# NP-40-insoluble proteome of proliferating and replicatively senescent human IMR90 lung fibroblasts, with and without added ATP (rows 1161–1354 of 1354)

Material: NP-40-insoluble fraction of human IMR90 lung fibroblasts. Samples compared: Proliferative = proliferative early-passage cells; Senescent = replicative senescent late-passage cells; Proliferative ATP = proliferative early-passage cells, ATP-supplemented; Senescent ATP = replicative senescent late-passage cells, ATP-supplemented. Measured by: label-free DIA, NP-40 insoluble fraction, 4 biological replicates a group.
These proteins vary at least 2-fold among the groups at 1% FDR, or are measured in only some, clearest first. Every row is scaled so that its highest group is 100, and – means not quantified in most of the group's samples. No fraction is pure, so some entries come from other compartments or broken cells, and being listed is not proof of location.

| Gene | Proliferative | Senescent | Proliferative ATP | Senescent ATP |
| --- | --- | --- | --- | --- |
| LAMTOR4 | 44 | 91 | 55 | 100 |
| PRAF2 | 72 | 100 | 43 | 67 |
| MAD2L2 | 90 | 38 | 100 | 67 |
| ITM2C | 100 | 68 | 84 | 47 |
| ETFDH | 51 | 100 | 39 | 71 |
| SYNGR1 | 58 | 100 | 45 | 69 |
| PLCG1 | 71 | 48 | 100 | 79 |
| ITGA1 | 100 | 64 | 36 | 35 |
| KIF15 | 89 | 46 | 100 | 49 |
| TAF1B | 90 | 48 | 100 | 56 |
| TBC1D20 | 52 | 43 | 76 | 100 |
| THBS3 | 73 | 48 | 100 | 50 |
| FKBP1A | 43 | 68 | 61 | 100 |
| ATP5ME | 60 | 100 | 35 | 53 |
| ZCCHC14 | 81 | 56 | 100 | 40 |
| MRPS33 | 42 | 86 | 84 | 100 |
| BSG | 87 | 100 | 41 | 57 |
| WASHC3 | 45 | 81 | 83 | 100 |
| BICRA | 60 | 37 | 100 | 54 |
| SUMF2 | 56 | 100 | 49 | 95 |
| RNPC3 | 100 | 96 | 44 | 43 |
| GBP1 | 46 | 68 | 61 | 100 |
| C7orf25 | 47 | 67 | 64 | 100 |
| ARL6IP4 | 100 | 80 | 42 | 49 |
| LAPTM4B | 100 | 50 | 98 | 64 |
| MAN1C1 | 64 | 100 | 40 | 67 |
| LPXN | 45 | 77 | 50 | 100 |
| MFSD10 | 75 | 100 | 45 | 64 |
| SMIM7 | 87 | 100 | 45 | 51 |
| PSMB9 | 51 | 100 | 38 | 69 |
| PIN4 | 45 | 61 | 100 | 81 |
| NDUFA2 | 40 | 100 | 43 | 59 |
| RECQL4 | 100 | 41 | 99 | – |
| MARCKSL1 | 85 | 100 | 40 | 55 |
| KRTCAP2 | 53 | 100 | 46 | 74 |
| DOLK | 69 | 100 | 39 | 48 |
| ARF6 | 50 | 49 | 71 | 100 |
| HDHD2 | 50 | 68 | 83 | 100 |
| TEDC1 | 98 | – | 100 | 47 |
| KDM3B | 72 | 49 | 100 | 68 |
| DDB2 | 96 | 100 | 54 | 48 |
| RALA | 84 | 100 | 47 | 68 |
| GMEB2 | 69 | 47 | 100 | 57 |
| RGL1 | 66 | 90 | 48 | 100 |
| CWF19L2 | 100 | 57 | 85 | 41 |
| REXO1 | 100 | 64 | 68 | 47 |
| IRF2BP2 | 72 | 46 | 100 | 58 |
| ITGA2 | 100 | 73 | 37 | 40 |
| PRPF38A | 100 | 78 | 85 | 50 |
| AKR1C2 | – | – | 44 | 100 |
| MRPS16 | 48 | 89 | 89 | 100 |
| TMBIM1 | 75 | 100 | 49 | 74 |
| ENO2 | 55 | 88 | 49 | 100 |
| GOT2 | 60 | 100 | 43 | 81 |
| FAM89A | 47 | 83 | 88 | 100 |
| SLC38A2 | 100 | 83 | 63 | 50 |
| RBM8A | 100 | 95 | 74 | 49 |
| H2BC12L | 100 | 78 | 74 | 50 |
| H1-10 | 100 | 50 | 98 | 49 |
| PLCL2 | 53 | 39 | 100 | 51 |
| SLC35B3 | 66 | 100 | 45 | 63 |
| BLVRA | 47 | 55 | 77 | 100 |
| LRP5 | 100 | 50 | 87 | 47 |
| PTDSS2 | 74 | 100 | 48 | 77 |
| TMX4 | 86 | 100 | 45 | 68 |
| TMEM132A | 100 | 63 | 78 | 43 |
| NHERF2 | 85 | 100 | 48 | 60 |
| NADK2 | 57 | 100 | 44 | 88 |
| UBXN7 | 72 | 40 | 89 | 100 |
| NR2F1 | 100 | 52 | 79 | 49 |
| SPRYD4 | 48 | 91 | 66 | 100 |
| MLLT10 | 94 | 43 | 100 | 49 |
| GPATCH1 | 100 | 62 | 80 | 50 |
| LPCAT3 | 65 | 100 | 48 | 90 |
| RAB5B | 74 | 100 | 50 | 67 |
| GTF2E2 | 44 | 40 | 93 | 100 |
| TPR | 100 | 68 | 65 | 46 |
| KIAA0319L | 77 | 100 | 45 | 56 |
| NECTIN2 | 100 | 77 | 59 | 41 |
| ICAM1 | 100 | 80 | 53 | 39 |
| SLC25A10 | 100 | 80 | 59 | 48 |
| UQCR10 | 55 | 100 | 41 | 49 |
| BUB1 | 100 | – | 95 | 49 |
| CAST | 45 | 74 | 42 | 100 |
| NR2F2 | 97 | 59 | 100 | 50 |
| POF1B | 42 | 100 | 48 | – |
| TPCN1 | 67 | 96 | 46 | 100 |
| MIA2 | 51 | 100 | 47 | 62 |
| FZD7 | 100 | 54 | 88 | 42 |
| NUTF2 | 46 | 81 | 75 | 100 |
| FCHO2 | 45 | 75 | 84 | 100 |
| ACBD5 | 49 | 52 | 80 | 100 |
| ZDHHC20 | 100 | 62 | 89 | 49 |
| BPNT2 | 100 | 95 | 46 | 61 |
| NPC1 | 76 | 100 | 41 | 59 |
| BCL2L13 | 70 | 100 | 41 | 66 |
| LPGAT1 | 88 | 100 | 47 | 70 |
| LAMP2 | 64 | 100 | 39 | 49 |
| PEF1 | 80 | 100 | 50 | 60 |
| PPP4R3B | 100 | 48 | 100 | 68 |
| MARCHF3 | 100 | 54 | 78 | 50 |
| SLC43A3 | 100 | 41 | 71 | 41 |
| RHOC | 45 | 47 | 83 | 100 |
| TMEM68 | 61 | 87 | 45 | 100 |
| SLC25A6 | 87 | 100 | 45 | 76 |
| ABCG2 | 49 | 100 | – | 42 |
| CBX1 | 100 | 96 | 72 | 48 |
| ELOVL1 | 98 | 100 | 43 | 64 |
| KCTD3 | 100 | – | 49 | 67 |
| SLC38A7 | 61 | 100 | 49 | 74 |
| NRP1 | 100 | 82 | 70 | 50 |
| TAF3 | 79 | 49 | 100 | 92 |
| RRP36 | 100 | 75 | 67 | 47 |
| SLC25A4 | 61 | 100 | 44 | 79 |
| JAGN1 | 85 | 100 | 47 | 68 |
| UNC93B1 | 73 | 100 | 46 | 68 |
| PACS2 | 42 | 63 | 57 | 100 |
| ATP5PO | 58 | 100 | 41 | 80 |
| MCOLN1 | 72 | 100 | 47 | 75 |
| TSPAN3 | 72 | 100 | 46 | 55 |
| MTFR1 | 56 | 81 | 100 | 45 |
| H4C1 | 94 | 74 | 100 | 49 |
| PARD6G | 64 | 100 | 48 | 92 |
| MRPL17 | 48 | 82 | 87 | 100 |
| HEBP2 | 53 | 100 | 42 | 76 |
| PCGF6 | 100 | 51 | 77 | 45 |
| POLR2L | 48 | 67 | 100 | 92 |
| SLC3A2 | 100 | 70 | 50 | 42 |
| COPZ2 | 49 | 94 | 58 | 100 |
| FTO | 45 | 49 | 89 | 100 |
| GPX7 | 50 | 71 | 80 | 100 |
| NAT9 | 93 | 42 | 84 | 100 |
| UBE2H | 47 | 96 | 74 | 100 |
| GALNT1 | 84 | 100 | 54 | 48 |
| NTAQ1 | 65 | 48 | 100 | 68 |
| NFU1 | 48 | 82 | 53 | 100 |
| ATP6V1G1 | 44 | 74 | 83 | 100 |
| H1-3 | 96 | 47 | 100 | 48 |
| TPM4 | 100 | 72 | 46 | 55 |
| MRPL53 | 46 | 81 | 87 | 100 |
| MFSD3 | 46 | 100 | 47 | 81 |
| GABBR2 | 100 | 48 | 79 | 45 |
| FSD1 | – | 44 | 100 | 97 |
| RAB2A | 92 | 100 | 44 | 78 |
| PDCD1LG2 | 99 | 100 | 45 | 71 |
| SSBP4 | 57 | 48 | 100 | 66 |
| ZBTB40 | 100 | 63 | 89 | 46 |
| YBX1 | 90 | 100 | 60 | 47 |
| POLE2 | 93 | – | 100 | 49 |
| GOLT1B | 100 | 92 | 44 | 61 |
| FAM3A | 63 | 100 | 50 | 65 |
| RECQL5 | 88 | 47 | 100 | 58 |
| NDUFA5 | 45 | 100 | 53 | 74 |
| FAM98C | 49 | 69 | 53 | 100 |
| MBOAT2 | 100 | 81 | 59 | 49 |
| COL4A1 | 84 | 100 | 49 | 63 |
| MEX3B | 100 | 46 | 85 | 52 |
| SLC15A4 | 71 | 100 | 47 | 60 |
| ECM1 | 58 | 100 | 47 | 78 |
| GLO1 | 50 | 69 | 60 | 100 |
| SPPL2A | 93 | 100 | 46 | 55 |
| ASPHD1 | 100 | 90 | 47 | – |
| KAT6A | 100 | 60 | 86 | 46 |
| FGF2 | 67 | 100 | 48 | 73 |
| BORCS6 | 46 | 70 | 78 | 100 |
| DEGS1 | 84 | 100 | 47 | 64 |
| CYB5D2 | 54 | 100 | – | 49 |
| CYSTM1 | – | 100 | 44 | 67 |
| LMF1 | 64 | 100 | 49 | 80 |
| ZNF362 | 60 | – | 100 | 50 |
| NDUFA6 | 65 | 100 | 49 | 71 |
| NIPA2 | 100 | 93 | 49 | 62 |
| ANO10 | 62 | 100 | 50 | 86 |
| CD151 | 93 | 100 | 49 | 61 |
| DMAC1 | 70 | 100 | 49 | 63 |
| FERRY3 | – | 46 | 80 | 100 |
| FARS2 | 48 | 68 | 73 | 100 |
| MFAP3 | 100 | 71 | 75 | 49 |
| CDIPT | 66 | 100 | 50 | 91 |
| TXNDC12 | 50 | 50 | 72 | 100 |
| MAPKAPK3 | – | 36 | 100 | 78 |
| LYRM4 | – | 100 | 48 | 92 |
| MSRB2 | – | – | 63 | 100 |
| MPV17 | 69 | 100 | – | 64 |
| BEND7 | 72 | 100 | – | – |
| NUCKS1 | 85 | 100 | – | – |
| SYNGR2 | – | 100 | – | 65 |
| SLC25A46 | 58 | 100 | – | 56 |
| ISOC2 | – | 100 | – | 70 |
| ABHD17A | – | – | 83 | 100 |
| TMEM158 | – | 80 | – | 100 |
| BRMS1L | 100 | – | 86 | – |
| DOCK8 | 100 | – | 87 | – |
| NUDT11 | – | – | 100 | 97 |